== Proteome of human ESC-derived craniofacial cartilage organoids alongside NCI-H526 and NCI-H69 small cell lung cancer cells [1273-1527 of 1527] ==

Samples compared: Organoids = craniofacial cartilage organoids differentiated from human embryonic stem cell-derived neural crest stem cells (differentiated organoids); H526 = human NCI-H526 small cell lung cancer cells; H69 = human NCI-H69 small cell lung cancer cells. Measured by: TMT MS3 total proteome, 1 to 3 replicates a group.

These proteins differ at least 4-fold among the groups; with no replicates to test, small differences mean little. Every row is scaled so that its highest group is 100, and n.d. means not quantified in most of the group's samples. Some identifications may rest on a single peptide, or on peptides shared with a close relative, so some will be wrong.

- RAB9B, Ras-related protein Rab-9B [Q9NP90] [Organoids = 100, H526 = 45, H69 = 14]
- PECR, Peroxisomal trans-2-enoyl-CoA reductase [Q9BY49] [Organoids = 100, H526 = 81, H69 = 24]
- IGSF8, Immunoglobulin superfamily member 8 [Q969P0] [Organoids = 100, H526 = 19, H69 = 27]
- SORCS2, VPS10 domain-containing receptor SorCS2 [Q96PQ0] [Organoids = 100, H526 = 3, H69 = 2]
- DRAP1, Dr1-associated corepressor [Q14919] [Organoids = 23, H526 = 100, H69 = 33]
- ITGA1, Integrin alpha-1 [P56199] [Organoids = 100, H526 = 13, H69 = 11]
- ATRN, Attractin [O75882] [Organoids = 100, H526 = 41, H69 = 10]
- PLK1, Serine/threonine-protein kinase PLK1 [P53350] [Organoids = 24, H526 = 45, H69 = 100]
- PGPEP1, Pyroglutamyl-peptidase 1 [Q9NXJ5] [Organoids = 100, H526 = 14, H69 = 7]
- ATP1A2, Sodium/potassium-transporting ATPase subunit alpha-2 [P50993] [Organoids = 100, H526 = 7, H69 = 4]
- ARMCX2, Armadillo repeat-containing X-linked protein 2 [Q7L311] [Organoids = 100, H526 = 25, H69 = 17]
- SH3KBP1, SH3 domain-containing kinase-binding protein 1 [Q96B97] [Organoids = 100, H526 = 38, H69 = 5]
- EMP3, Epithelial membrane protein 3 [P54852] [Organoids = 100, H526 = 4, H69 = 17]
- PODXL, Podocalyxin [O00592] [Organoids = 45, H526 = 100, H69 = 10]
- MFAP1, Microfibrillar-associated protein 1 [P55081] [Organoids = 23, H526 = 100, H69 = 80]
- LAGE3, EKC/KEOPS complex subunit LAGE3 [Q14657] [Organoids = 22, H526 = 100, H69 = 81]
- RAD23B, UV excision repair protein RAD23 homolog B [P54727] [Organoids = 15, H526 = 54, H69 = 100]
- DYNC2H1, Cytoplasmic dynein 2 heavy chain 1 [Q8NCM8] [Organoids = 100, H526 = 36, H69 = 18]
- DDR2, Discoidin domain-containing receptor 2 [Q16832] [Organoids = 100, H526 = 2, H69 = 23]
- SIL1, Nucleotide exchange factor SIL1 [Q9H173] [Organoids = 100, H526 = 20, H69 = 46]
- SQSTM1, Sequestosome-1 [Q13501] [Organoids = 43, H526 = 6, H69 = 100]
- MME, Neprilysin [P08473] [Organoids = 100, H526 = 16, H69 = 3]
- ITGA5, Integrin alpha-5 [P08648] [Organoids = 100, H526 = 5, H69 = 6]
- UBQLN1, Ubiquilin-1 [Q9UMX0] [Organoids = 20, H526 = 81, H69 = 100]
- REEP1, Receptor expression-enhancing protein 1 [Q9H902] [Organoids = 100, H526 = 12, H69 = 6]
- PALM, Paralemmin-1 [O75781] [Organoids = 100, H526 = 10, H69 = 67]
- FUCA1, Tissue alpha-L-fucosidase [P04066] [Organoids = 100, H526 = 55, H69 = 21]
- DDX59, Probable ATP-dependent RNA helicase DDX59 [Q5T1V6] [Organoids = 20, H526 = 56, H69 = 100]
- SLC7A1, High affinity cationic amino acid transporter 1 [P30825] [Organoids = 22, H526 = 100, H69 = 46]
- POLR2D, DNA-directed RNA polymerase II subunit RPB4 [O15514] [Organoids = 18, H526 = 100, H69 = 79]
- NUGGC, Nuclear GTPase SLIP-GC [Q68CJ6] [Organoids = 3, H526 = 100, H69 = 3]
- ANKRD44, Serine/threonine-protein phosphatase 6 regulatory ankyrin repeat subunit B [Q8N8A2] [Organoids = 100, H526 = 17, H69 = 23]
- MAOA, Amine oxidase [flavin-containing] A [P21397] [Organoids = 100, H526 = 56, H69 = 21]
- NAGLU, Alpha-N-acetylglucosaminidase [P54802] [Organoids = 100, H526 = 8, H69 = 12]
- PICK1, PRKCA-binding protein [Q9NRD5] [Organoids = 14, H526 = 45, H69 = 100]
- PRMT2, Protein arginine N-methyltransferase 2 [P55345] [Organoids = 100, H526 = 11, H69 = 7]
- POU2F3, POU domain, class 2, transcription factor 3 [Q9UKI9] [Organoids = 2, H526 = 100, H69 = 1]
- HMOX1, Heme oxygenase 1 [P09601] [Organoids = 100, H526 = 9, H69 = 12]
- HNMT, Histamine N-methyltransferase [P50135] [Organoids = 100, H526 = 15, H69 = 26]
- CLIP2, CAP-Gly domain-containing linker protein 2 [Q9UDT6] [Organoids = 100, H526 = 47, H69 = 9]
- ZWILCH, Protein zwilch homolog [Q9H900] [Organoids = 20, H526 = 82, H69 = 100]
- SCO2, Protein SCO2 homolog, mitochondrial [O43819] [Organoids = 70, H526 = 20, H69 = 100]
- PLAC9, Placenta-specific protein 9 [Q5JTB6] [Organoids = 100, H526 = <1, H69 = <1]
- PROX1, Prospero homeobox protein 1 [Q92786] [Organoids = 7, H526 = 100, H69 = 72]
- NDUFA4L2, NADH dehydrogenase [ubiquinone] 1 alpha subcomplex subunit 4-like 2 [Q9NRX3] [Organoids = 19, H526 = 100, H69 = 22]
- CALB2, Calretinin [P22676] [Organoids = 48, H526 = 5, H69 = 100]
- CILP, Cartilage intermediate layer protein 1 [O75339] [Organoids = 100, H526 = 2, H69 = 2]
- DGKA, Diacylglycerol kinase alpha [P23743] [Organoids = 100, H526 = 31, H69 = 20]
- TMEM35A, Novel acetylcholine receptor chaperone [Q53FP2] [Organoids = 100, H526 = <1, H69 = 4]
- LLGL2, LLGL scribble cell polarity complex component 2 [Q6P1M3] [Organoids = 3, H526 = 90, H69 = 100]
- LSM14A, Protein LSM14 homolog A [Q8ND56] [Organoids = 11, H526 = 100, H69 = 95]
- NFIA, Nuclear factor 1 A-type [Q12857] [Organoids = 100, H526 = 7, H69 = 77]
- SSBP4, Single-stranded DNA-binding protein 4 [Q9BWG4] [Organoids = 92, H526 = 19, H69 = 100]
- RAB39A, Ras-related protein Rab-39A [Q14964] [Organoids = 20, H526 = 82, H69 = 100]
- BNIP3, BCL2/adenovirus E1B 19 kDa protein-interacting protein 3 [Q12983] [Organoids = 33, H526 = 100, H69 = 23]
- GPX1, Glutathione peroxidase 1 [P07203] [Organoids = 100, H526 = 32, H69 = 16]
- CDH6, Cadherin-6 [P55285] [Organoids = 28, H526 = 5, H69 = 100]
- PNPLA6, Patatin-like phospholipase domain-containing protein 6 [Q8IY17] [Organoids = 100, H526 = 23, H69 = 44]
- SYK, Tyrosine-protein kinase SYK [P43405] [Organoids = 6, H526 = 7, H69 = 100]
- RB1, Retinoblastoma-associated protein [P06400] [Organoids = 100, H526 = 4, H69 = 4]
- ALKBH2, DNA oxidative demethylase ALKBH2 [Q6NS38] [Organoids = 16, H526 = 66, H69 = 100]
- ZC3HAV1L, Zinc finger CCCH-type antiviral protein 1-like [Q96H79] [Organoids = 20, H526 = 100, H69 = 53]
- DIP2C, Disco-interacting protein 2 homolog C [Q9Y2E4] [Organoids = 100, H526 = 10, H69 = 15]
- HIRIP3, HIRA-interacting protein 3 [Q9BW71] [Organoids = 12, H526 = 66, H69 = 100]
- RAB34, Ras-related protein Rab-34 [Q9BZG1] [Organoids = 100, H526 = 28, H69 = 10]
- EPHA7, Ephrin type-A receptor 7 [Q15375] [Organoids = 100, H526 = 13, H69 = 82]
- MYO19, Unconventional myosin-XIX [Q96H55] [Organoids = 23, H526 = 96, H69 = 100]
- ARFGEF3, Brefeldin A-inhibited guanine nucleotide-exchange protein 3 [Q5TH69] [Organoids = 16, H526 = 35, H69 = 100]
- CNNM4, Metal transporter CNNM4 [Q6P4Q7] [Organoids = 43, H526 = 100, H69 = 22]
- DOCK10, Dedicator of cytokinesis protein 10 [Q96BY6] [Organoids = 19, H526 = 2, H69 = 100]
- DPY19L3, Protein C-mannosyl-transferase DPY19L3 [Q6ZPD9] [Organoids = 100, H526 = 22, H69 = 8]
- FZD1, Frizzled-1 [Q9UP38] [Organoids = 100, H526 = 19, H69 = 34]
- LRRC4B, Leucine-rich repeat-containing protein 4B [Q9NT99] [Organoids = 100, H526 = 2, H69 = 3]
- WTAP, Pre-mRNA-splicing regulator WTAP [Q15007] [Organoids = 24, H526 = 100, H69 = 94]
- MAB21L1, Putative nucleotidyltransferase MAB21L1 [Q13394] [Organoids = 100, H526 = 6, H69 = 4]
- DTNA, Dystrobrevin alpha [Q9Y4J8] [Organoids = 46, H526 = 19, H69 = 100]
- CHST3, Carbohydrate sulfotransferase 3 [Q7LGC8] [Organoids = 100, H526 = 19, H69 = 4]
- JPT2, Jupiter microtubule associated homolog 2 [Q9H910] [Organoids = 13, H526 = 40, H69 = 100]
- MYCBP, c-Myc-binding protein [Q99417] [Organoids = 25, H526 = 100, H69 = 81]
- FKBP1A, Peptidyl-prolyl cis-trans isomerase FKBP1A [P62942] [Organoids = 11, H526 = 100, H69 = 46]
- THSD4, Thrombospondin type-1 domain-containing protein 4 [Q6ZMP0] [Organoids = 100, H526 = 15, H69 = 8]
- AGA, N(4)-(beta-N-acetylglucosaminyl)-L-asparaginase [P20933] [Organoids = 100, H526 = 8, H69 = 35]
- F11R, Junctional adhesion molecule A [Q9Y624] [Organoids = 7, H526 = 69, H69 = 100]
- RUFY2, RUN and FYVE domain-containing protein 2 [Q8WXA3] [Organoids = 100, H526 = 17, H69 = 53]
- AURKB, Aurora kinase B [Q96GD4] [Organoids = 21, H526 = 74, H69 = 100]
- SESTD1, SEC14 domain and spectrin repeat-containing protein 1 [Q86VW0] [Organoids = 65, H526 = 14, H69 = 100]
- CLN8, Protein CLN8 [Q9UBY8] [Organoids = 100, H526 = 22, H69 = 32]
- SLC12A4, Solute carrier family 12 member 4 [Q9UP95] [Organoids = 100, H526 = 6, H69 = 24]
- TK2, Thymidine kinase 2, mitochondrial [O00142] [Organoids = 100, H526 = 12, H69 = 16]
- CNN2, Calponin-2 [Q99439] [Organoids = 100, H526 = 15, H69 = 24]
- SP8, Transcription factor Sp8 [Q8IXZ3] [Organoids = 4, H526 = 3, H69 = 100]
- GRK3, G protein-coupled receptor kinase 3 [P35626] [Organoids = 19, H526 = 44, H69 = 100]
- SCAMP3, Secretory carrier-associated membrane protein 3 [O14828] [Organoids = 23, H526 = 100, H69 = 47]
- TTC33, Tetratricopeptide repeat protein 33 [Q6PID6] [Organoids = 48, H526 = 100, H69 = 23]
- CROT, Peroxisomal carnitine O-octanoyltransferase [Q9UKG9] [Organoids = 100, H526 = 11, H69 = 9]
- CELF3, CUGBP Elav-like family member 3 [Q5SZQ8] [Organoids = 31, H526 = 100, H69 = 25]
- CDKN2AIPNL, CDKN2AIP N-terminal-like protein [Q96HQ2] [Organoids = 13, H526 = 46, H69 = 100]
- C4BPA, C4b-binding protein alpha chain [P04003] [Organoids = <1, H526 = 46, H69 = 100]
- HOOK3, Protein Hook homolog 3 [Q86VS8] [Organoids = 100, H526 = 13, H69 = 33]
- SYF2, Pre-mRNA-splicing factor SYF2 [O95926] [Organoids = 19, H526 = 100, H69 = 48]
- SYNPO, Synaptopodin [Q8N3V7] [Organoids = 100, H526 = 14, H69 = 12]
- TMOD1, Tropomodulin-1 [P28289] [Organoids = 16, H526 = 15, H69 = 100]
- SPEN, Msx2-interacting protein [Q96T58] [Organoids = 23, H526 = 100, H69 = 94]
- IQSEC1, IQ motif and SEC7 domain-containing protein 1 [Q6DN90] [Organoids = 100, H526 = 8, H69 = 26]
- BBS4, BBSome complex member BBS4 [Q96RK4] [Organoids = 100, H526 = 19, H69 = 10]
- SOX1, Transcription factor SOX-1 [O00570] [Organoids = 13, H526 = 2, H69 = 100]
- RYBP, RING1 and YY1-binding protein [Q8N488] [Organoids = 20, H526 = 46, H69 = 100]
- CDH4, Cadherin-4 [P55283] [Organoids = 100, H526 = 28, H69 = 13]
- ZMAT4, Zinc finger matrin-type protein 4 [Q9H898] [Organoids = 10, H526 = 2, H69 = 100]
- KNL1, Outer kinetochore KNL1 complex subunit KNL1 [Q8NG31] [Organoids = 21, H526 = 34, H69 = 100]
- DHRS1, Dehydrogenase/reductase SDR family member 1 [Q96LJ7] [Organoids = 100, H526 = 49, H69 = 16]
- ZC3H13, Zinc finger CCCH domain-containing protein 13 [Q5T200] [Organoids = 22, H526 = 100, H69 = 99]
- NXPH4, Neurexophilin-4 [O95158] [Organoids = 70, H526 = 21, H69 = 100]
- PYM1, Partner of Y14 and mago [Q9BRP8] [Organoids = 17, H526 = 100, H69 = 85]
- DESI1, Desumoylating isopeptidase 1 [Q6ICB0] [Organoids = 82, H526 = 20, H69 = 100]
- MAPK13, Mitogen-activated protein kinase 13 [O15264] [Organoids = 7, H526 = 88, H69 = 100]
- APOBEC3C, DNA dC->dU-editing enzyme APOBEC-3C [Q9NRW3] [Organoids = 100, H526 = 12, H69 = 3]
- FAM200C, Protein FAM200C [Q8IZ13] [Organoids = 22, H526 = 23, H69 = 100]
- ITGA2, Integrin alpha-2 [P17301] [Organoids = 80, H526 = 100, H69 = 10]
- C2orf49, Ashwin [Q9BVC5] [Organoids = 15, H526 = 100, H69 = 42]
- PLTP, Phospholipid transfer protein [P55058] [Organoids = 100, H526 = <1, H69 = n.d.]
- DR1, Protein Dr1 [Q01658] [Organoids = 10, H526 = 100, H69 = 35]
- GALNT16, Polypeptide N-acetylgalactosaminyltransferase 16 [Q8N428] [Organoids = 100, H526 = 19, H69 = 60]
- SLC25A15, Mitochondrial ornithine transporter 1 [Q9Y619] [Organoids = 62, H526 = 100, H69 = 24]
- GYG1, Glycogenin-1 [P46976] [Organoids = 100, H526 = 69, H69 = 13]
- ICAM1, Intercellular adhesion molecule 1 [P05362] [Organoids = 100, H526 = 3, H69 = 20]
- SLX9, Ribosome biogenesis protein SLX9 homolog [Q9NSI2] [Organoids = 24, H526 = 60, H69 = 100]
- SPOCK3, Testican-3 [Q9BQ16] [Organoids = 100, H526 = 3, H69 = 25]
- FIG4, Polyphosphoinositide phosphatase [Q92562] [Organoids = 100, H526 = 37, H69 = 24]
- UPRT, Uracil phosphoribosyltransferase homolog [Q96BW1] [Organoids = 100, H526 = 39, H69 = 7]
- CLMP, CXADR-like membrane protein [Q9H6B4] [Organoids = 100, H526 = 6, H69 = 11]
- ARVCF, Splicing regulator ARVCF [O00192] [Organoids = 100, H526 = 16, H69 = 26]
- CHRDL1, Chordin-like protein 1 [Q9BU40] [Organoids = 100, H526 = 17, H69 = 47]
- PSMB9, Proteasome subunit beta type-9 [P28065] [Organoids = 13, H526 = 100, H69 = 3]
- GNG4, Guanine nucleotide-binding protein G(I)/G(S)/G(O) subunit gamma-4 [P50150] [Organoids = 6, H526 = 71, H69 = 100]
- EXTL3, Exostosin-like 3 [O43909] [Organoids = 100, H526 = 21, H69 = 51]
- GNG12, Guanine nucleotide-binding protein G(I)/G(S)/G(O) subunit gamma-12 [Q9UBI6] [Organoids = 100, H526 = 7, H69 = 24]
- FNDC3A, Fibronectin type-III domain-containing protein 3A [Q9Y2H6] [Organoids = 100, H526 = 39, H69 = 22]
- CDKN1B, Cyclin-dependent kinase inhibitor 1B [P46527] [Organoids = 13, H526 = 100, H69 = 32]
- CSPG4, Chondroitin sulfate proteoglycan 4 [Q6UVK1] [Organoids = 100, H526 = 4, H69 = 5]
- SRC, Proto-oncogene tyrosine-protein kinase Src [P12931] [Organoids = 79, H526 = 100, H69 = 17]
- ACSS3, Acyl-CoA synthetase short-chain family member 3, mitochondrial [Q9H6R3] [Organoids = 100, H526 = 12, H69 = 29]
- CD99, CD99 antigen [P14209] [Organoids = 100, H526 = 2, H69 = 5]
- AP1M2, AP-1 complex subunit mu-2 [Q9Y6Q5] [Organoids = 6, H526 = 100, H69 = 61]
- MPP1, 55 kDa erythrocyte membrane protein [Q00013] [Organoids = 9, H526 = 83, H69 = 100]
- COL21A1, Collagen alpha-1(XXI) chain [Q96P44] [Organoids = 100, H526 = 1, H69 = 5]
- LARP6, La-related protein 6 [Q9BRS8] [Organoids = 100, H526 = 16, H69 = 5]
- CTSV, Cathepsin L2 [O60911] [Organoids = 100, H526 = 14, H69 = 6]
- GRP, Gastrin-releasing peptide [P07492] [Organoids = 2, H526 = 4, H69 = 100]
- KLHL4, Kelch-like protein 4 [Q9C0H6] [Organoids = 100, H526 = 11, H69 = 12]
- PUS3, tRNA pseudouridine(38/39) synthase [Q9BZE2] [Organoids = 25, H526 = 100, H69 = 59]
- CBFA2T2, Protein CBFA2T2 [O43439] [Organoids = 21, H526 = 43, H69 = 100]
- ELMO2, Engulfment and cell motility protein 2 [Q96JJ3] [Organoids = 100, H526 = 17, H69 = 23]
- PPM1H, Protein phosphatase 1H [Q9ULR3] [Organoids = 14, H526 = 100, H69 = 62]
- SGSH, N-sulphoglucosamine sulphohydrolase [P51688] [Organoids = 100, H526 = 7, H69 = 4]
- ZFYVE19, Abscission/NoCut checkpoint regulator [Q96K21] [Organoids = 21, H526 = 100, H69 = 63]
- SV2B, Synaptic vesicle glycoprotein 2B [Q7L1I2] [Organoids = 10, H526 = 27, H69 = 100]
- GULP1, PTB domain-containing engulfment adapter protein 1 [Q9UBP9] [Organoids = 100, H526 = 10, H69 = 42]
- REV1, DNA repair protein REV1 [Q9UBZ9] [Organoids = 21, H526 = 54, H69 = 100]
- SNAP25, Synaptosomal-associated protein 25 [P60880] [Organoids = 18, H526 = 100, H69 = 87]
- VSNL1, Visinin-like protein 1 [P62760] [Organoids = 100, H526 = 50, H69 = 5]
- PCP4, Calmodulin regulator protein PCP4 [P48539] [Organoids = 3, H526 = 100, H69 = 31]
- HSDL1, Inactive hydroxysteroid dehydrogenase-like protein 1 [Q3SXM5] [Organoids = 100, H526 = 24, H69 = 10]
- CPNE4, Copine-4 [Q96A23] [Organoids = 23, H526 = 1, H69 = 100]
- CCDC59, Thyroid transcription factor 1-associated protein 26 [Q9P031] [Organoids = 21, H526 = 53, H69 = 100]
- HSD11B2, 11-beta-hydroxysteroid dehydrogenase type 2 [P80365] [Organoids = 7, H526 = 10, H69 = 100]
- TACC3, Transforming acidic coiled-coil-containing protein 3 [Q9Y6A5] [Organoids = 8, H526 = 74, H69 = 100]
- FAHD2B, Oxaloacetate tautomerase FAHD2B, mitochondrial [Q6P2I3] [Organoids = 30, H526 = 100, H69 = 2]
- TNS1, Tensin-1 [Q9HBL0] [Organoids = 100, H526 = 7, H69 = 7]
- STAT6, Signal transducer and activator of transcription 6 [P42226] [Organoids = 100, H526 = 71, H69 = 3]
- HPDL, 4-hydroxyphenylpyruvate dioxygenase-like protein [Q96IR7] [Organoids = 14, H526 = 100, H69 = 36]
- RBMS1, RNA-binding motif, single-stranded-interacting protein 1 [P29558] [Organoids = 100, H526 = 29, H69 = 12]
- CTAG1A, Cancer/testis antigen 1 [P78358] [Organoids = 4, H526 = 100, H69 = 2]
- AKAP7, A-kinase anchor protein 7 isoform gamma [Q9P0M2] [Organoids = 100, H526 = 4, H69 = 24]
- NLGN4X, Neuroligin-4, X-linked [Q8N0W4] [Organoids = 100, H526 = 10, H69 = 19]
- ENDOD1, Endonuclease domain-containing 1 protein [O94919] [Organoids = 100, H526 = 22, H69 = 16]
- TAF4, Transcription initiation factor TFIID subunit 4 [O00268] [Organoids = 18, H526 = 100, H69 = 57]
- C9orf40, Uncharacterized protein C9orf40 [Q8IXQ3] [Organoids = 8, H526 = 31, H69 = 100]
- SATB1, DNA-binding protein SATB1 [Q01826] [Organoids = 15, H526 = 61, H69 = 100]
- RAP1A, Ras-related protein Rap-1A [P62834] [Organoids = 71, H526 = 100, H69 = 18]
- CDC45, Cell division control protein 45 homolog [O75419] [Organoids = 25, H526 = 35, H69 = 100]
- HLA-DRA, HLA class II histocompatibility antigen, DR alpha chain [P01903] [Organoids = 100, H526 = 2, H69 = <1]
- SLC9A1, Sodium/hydrogen exchanger 1 [P19634] [Organoids = 100, H526 = 37, H69 = 18]
- FIBIN, Fin bud initiation factor homolog [Q8TAL6] [Organoids = 100, H526 = 5, H69 = 5]
- SDK2, Protein sidekick-2 [Q58EX2] [Organoids = 100, H526 = 8, H69 = 6]
- BBOX1, Gamma-butyrobetaine dioxygenase [O75936] [Organoids = 100, H526 = 9, H69 = 7]
- UBASH3B, Ubiquitin-associated and SH3 domain-containing protein B [Q8TF42] [Organoids = 100, H526 = 16, H69 = 16]
- ARHGAP4, Rho GTPase-activating protein 4 [P98171] [Organoids = 3, H526 = 100, H69 = 3]
- TMEFF1, Tomoregulin-1 [Q8IYR6] [Organoids = 100, H526 = 6, H69 = 11]
- NT5DC1, 5'-nucleotidase domain-containing protein 1 [Q5TFE4] [Organoids = 18, H526 = 71, H69 = 100]
- ITM2C, Integral membrane protein 2C [Q9NQX7] [Organoids = 100, H526 = 20, H69 = 4]
- MATN4, Matrilin-4 [O95460] [Organoids = 100, H526 = 20, H69 = 14]
- P2RX4, P2X purinoceptor 4 [Q99571] [Organoids = 100, H526 = 25, H69 = 31]
- FRMD8, FERM domain-containing protein 8 [Q9BZ67] [Organoids = 100, H526 = 48, H69 = 24]
- GON7, EKC/KEOPS complex subunit GON7 [Q9BXV9] [Organoids = 13, H526 = 100, H69 = 82]
- NR2F1, COUP transcription factor 1 [P10589] [Organoids = 39, H526 = 7, H69 = 100]
- COL11A1, Collagen alpha-1(XI) chain [P12107] [Organoids = 100, H526 = 17, H69 = 3]
- RHOA, Transforming protein RhoA [P61586] [Organoids = 100, H526 = 13, H69 = 15]
- ROR2, Tyrosine-protein kinase transmembrane receptor ROR2 [Q01974] [Organoids = 100, H526 = 35, H69 = 16]
- TSPAN7, Tetraspanin-7 [P41732] [Organoids = 100, H526 = 13, H69 = 45]
- SLC35F6, Solute carrier family 35 member F6 [Q8N357] [Organoids = 100, H526 = 6, H69 = 12]
- RAB25, Ras-related protein Rab-25 [P57735] [Organoids = 3, H526 = 100, H69 = 10]
- UCHL3, Ubiquitin carboxyl-terminal hydrolase isozyme L3 [P15374] [Organoids = 14, H526 = 100, H69 = 30]
- NKAPD1, Uncharacterized protein NKAPD1 [Q6ZUT1] [Organoids = 9, H526 = 100, H69 = 35]
- LHPP, Phospholysine phosphohistidine inorganic pyrophosphate phosphatase [Q9H008] [Organoids = 100, H526 = 77, H69 = 4]
- VANGL2, Vang-like protein 2 [Q9ULK5] [Organoids = 100, H526 = 29, H69 = 16]
- OAS3, 2'-5'-oligoadenylate synthase 3 [Q9Y6K5] [Organoids = 14, H526 = 56, H69 = 100]
- FLVCR1, Choline/ethanolamine transporter FLVCR1 [Q9Y5Y0] [Organoids = 14, H526 = 29, H69 = 100]
- ELN, Elastin [P15502] [Organoids = 100, H526 = 10, H69 = 18]
- PSMB8, Proteasome subunit beta type-8 [P28062] [Organoids = 27, H526 = 100, H69 = 7]
- INCENP, Inner centromere protein [Q9NQS7] [Organoids = 14, H526 = 90, H69 = 100]
- SULT1A1, Sulfotransferase 1A1 [P50225] [Organoids = 100, H526 = 17, H69 = 3]
- INSR, Insulin receptor [P06213] [Organoids = 41, H526 = 100, H69 = 4]
- GOLM2, Protein GOLM2 [Q6P4E1] [Organoids = 100, H526 = 29, H69 = 20]
- IAH1, Isoamyl acetate-hydrolyzing esterase 1 homolog [Q2TAA2] [Organoids = 17, H526 = 100, H69 = 19]
- SSC5D, Soluble scavenger receptor cysteine-rich domain-containing protein SSC5D [A1L4H1] [Organoids = 100, H526 = 5, H69 = 5]
- LYN, Tyrosine-protein kinase Lyn [P07948] [Organoids = 55, H526 = 100, H69 = 17]
- MIS18A, Protein Mis18-alpha [Q9NYP9] [Organoids = 20, H526 = 42, H69 = 100]
- WDR17, WD repeat-containing protein 17 [Q8IZU2] [Organoids = 37, H526 = 22, H69 = 100]
- FTH1, Ferritin heavy chain [P02794] [Organoids = 100, H526 = 22, H69 = 14]
- ME1, NADP-dependent malic enzyme [P48163] [Organoids = 100, H526 = 49, H69 = 10]
- SLIT1, Slit homolog 1 protein [O75093] [Organoids = 100, H526 = 20, H69 = 24]
- UGGT2, UDP-glucose:glycoprotein glucosyltransferase 2 [Q9NYU1] [Organoids = 100, H526 = 12, H69 = 16]
- HHIP, Hedgehog-interacting protein [Q96QV1] [Organoids = 100, H526 = 15, H69 = 20]
- CLCN7, H(+)/Cl(-) exchange transporter 7 [P51798] [Organoids = 100, H526 = 14, H69 = 27]
- POMGNT2, Protein O-linked-mannose beta-1,4-N-acetylglucosaminyltransferase 2 [Q8NAT1] [Organoids = 100, H526 = 34, H69 = 7]
- VWA5A, von Willebrand factor A domain-containing protein 5A [O00534] [Organoids = 100, H526 = 61, H69 = 5]
- HEATR5A, HEAT repeat-containing protein 5A [Q86XA9] [Organoids = 100, H526 = 33, H69 = 11]
- SLIT2, Slit homolog 2 protein [O94813] [Organoids = 100, H526 = 19, H69 = 43]
- P3H2, Prolyl 3-hydroxylase 2 [Q8IVL5] [Organoids = 100, H526 = 4, H69 = 5]
- POMT2, Protein O-mannosyl-transferase 2 [Q9UKY4] [Organoids = 100, H526 = 24, H69 = 41]
- NEFH, Neurofilament heavy polypeptide [P12036] [Organoids = 100, H526 = 6, H69 = 2]
- MMP15, Matrix metalloproteinase-15 [P51511] [Organoids = 100, H526 = 8, H69 = 3]
- MID1, E3 ubiquitin-protein ligase Midline-1 [O15344] [Organoids = 100, H526 = 35, H69 = 13]
- SERPINB9, Serpin B9 [P50453] [Organoids = 23, H526 = 100, H69 = 2]
- ST3GAL1, CMP-N-acetylneuraminate-beta-galactosamide-alpha-2,3-sialyltransferase 1 [Q11201] [Organoids = 100, H526 = 34, H69 = 12]
- OSBPL3, Oxysterol-binding protein-related protein 3 [Q9H4L5] [Organoids = 100, H526 = 9, H69 = 21]
- NEB, Nebulin [P20929] [Organoids = 35, H526 = 100, H69 = 15]
- GCH1, GTP cyclohydrolase 1 [P30793] [Organoids = 7, H526 = 5, H69 = 100]
- CAMK4, Calcium/calmodulin-dependent protein kinase type IV [Q16566] [Organoids = 57, H526 = 5, H69 = 100]
- EFNB1, Ephrin-B1 [P98172] [Organoids = 100, H526 = 21, H69 = 93]
- DEGS1, Sphingolipid delta(4)-desaturase DES1 [O15121] [Organoids = 100, H526 = 11, H69 = 42]
- MPV17, Mitochondrial inner membrane protein Mpv17 [P39210] [Organoids = 100, H526 = 30, H69 = 9]
- DESI2, Deubiquitinase DESI2 [Q9BSY9] [Organoids = 100, H526 = 15, H69 = 43]
- MEAK7, MTOR-associated protein MEAK7 [Q6P9B6] [Organoids = 100, H526 = 53, H69 = 24]
- C4A, Complement C4-A [P0C0L4] [Organoids = 18, H526 = 94, H69 = 100]
- THEM6, Protein THEM6 [Q8WUY1] [Organoids = 23, H526 = 100, H69 = 70]
- EZH1, Histone-lysine N-methyltransferase EZH1 [Q92800] [Organoids = 15, H526 = 68, H69 = 100]
- CEBPG, CCAAT/enhancer-binding protein gamma [P53567] [Organoids = 11, H526 = 100, H69 = 78]
- SIAE, Sialate O-acetylesterase [Q9HAT2] [Organoids = 100, H526 = 11, H69 = 4]
- PRKAA2, 5'-AMP-activated protein kinase catalytic subunit alpha-2 [P54646] [Organoids = 53, H526 = 100, H69 = 6]
- CHCHD2, Coiled-coil-helix-coiled-coil-helix domain-containing protein 2 [Q9Y6H1] [Organoids = 11, H526 = 76, H69 = 100]
- POU3F3, POU domain, class 3, transcription factor 3 [P20264] [Organoids = 100, H526 = 24, H69 = 23]
- MAP1LC3A, Microtubule-associated protein 1 light chain 3 alpha [Q9H492] [Organoids = 100, H526 = 9, H69 = 20]
- NDE1, Nuclear distribution protein nudE homolog 1 [Q9NXR1] [Organoids = 23, H526 = 52, H69 = 100]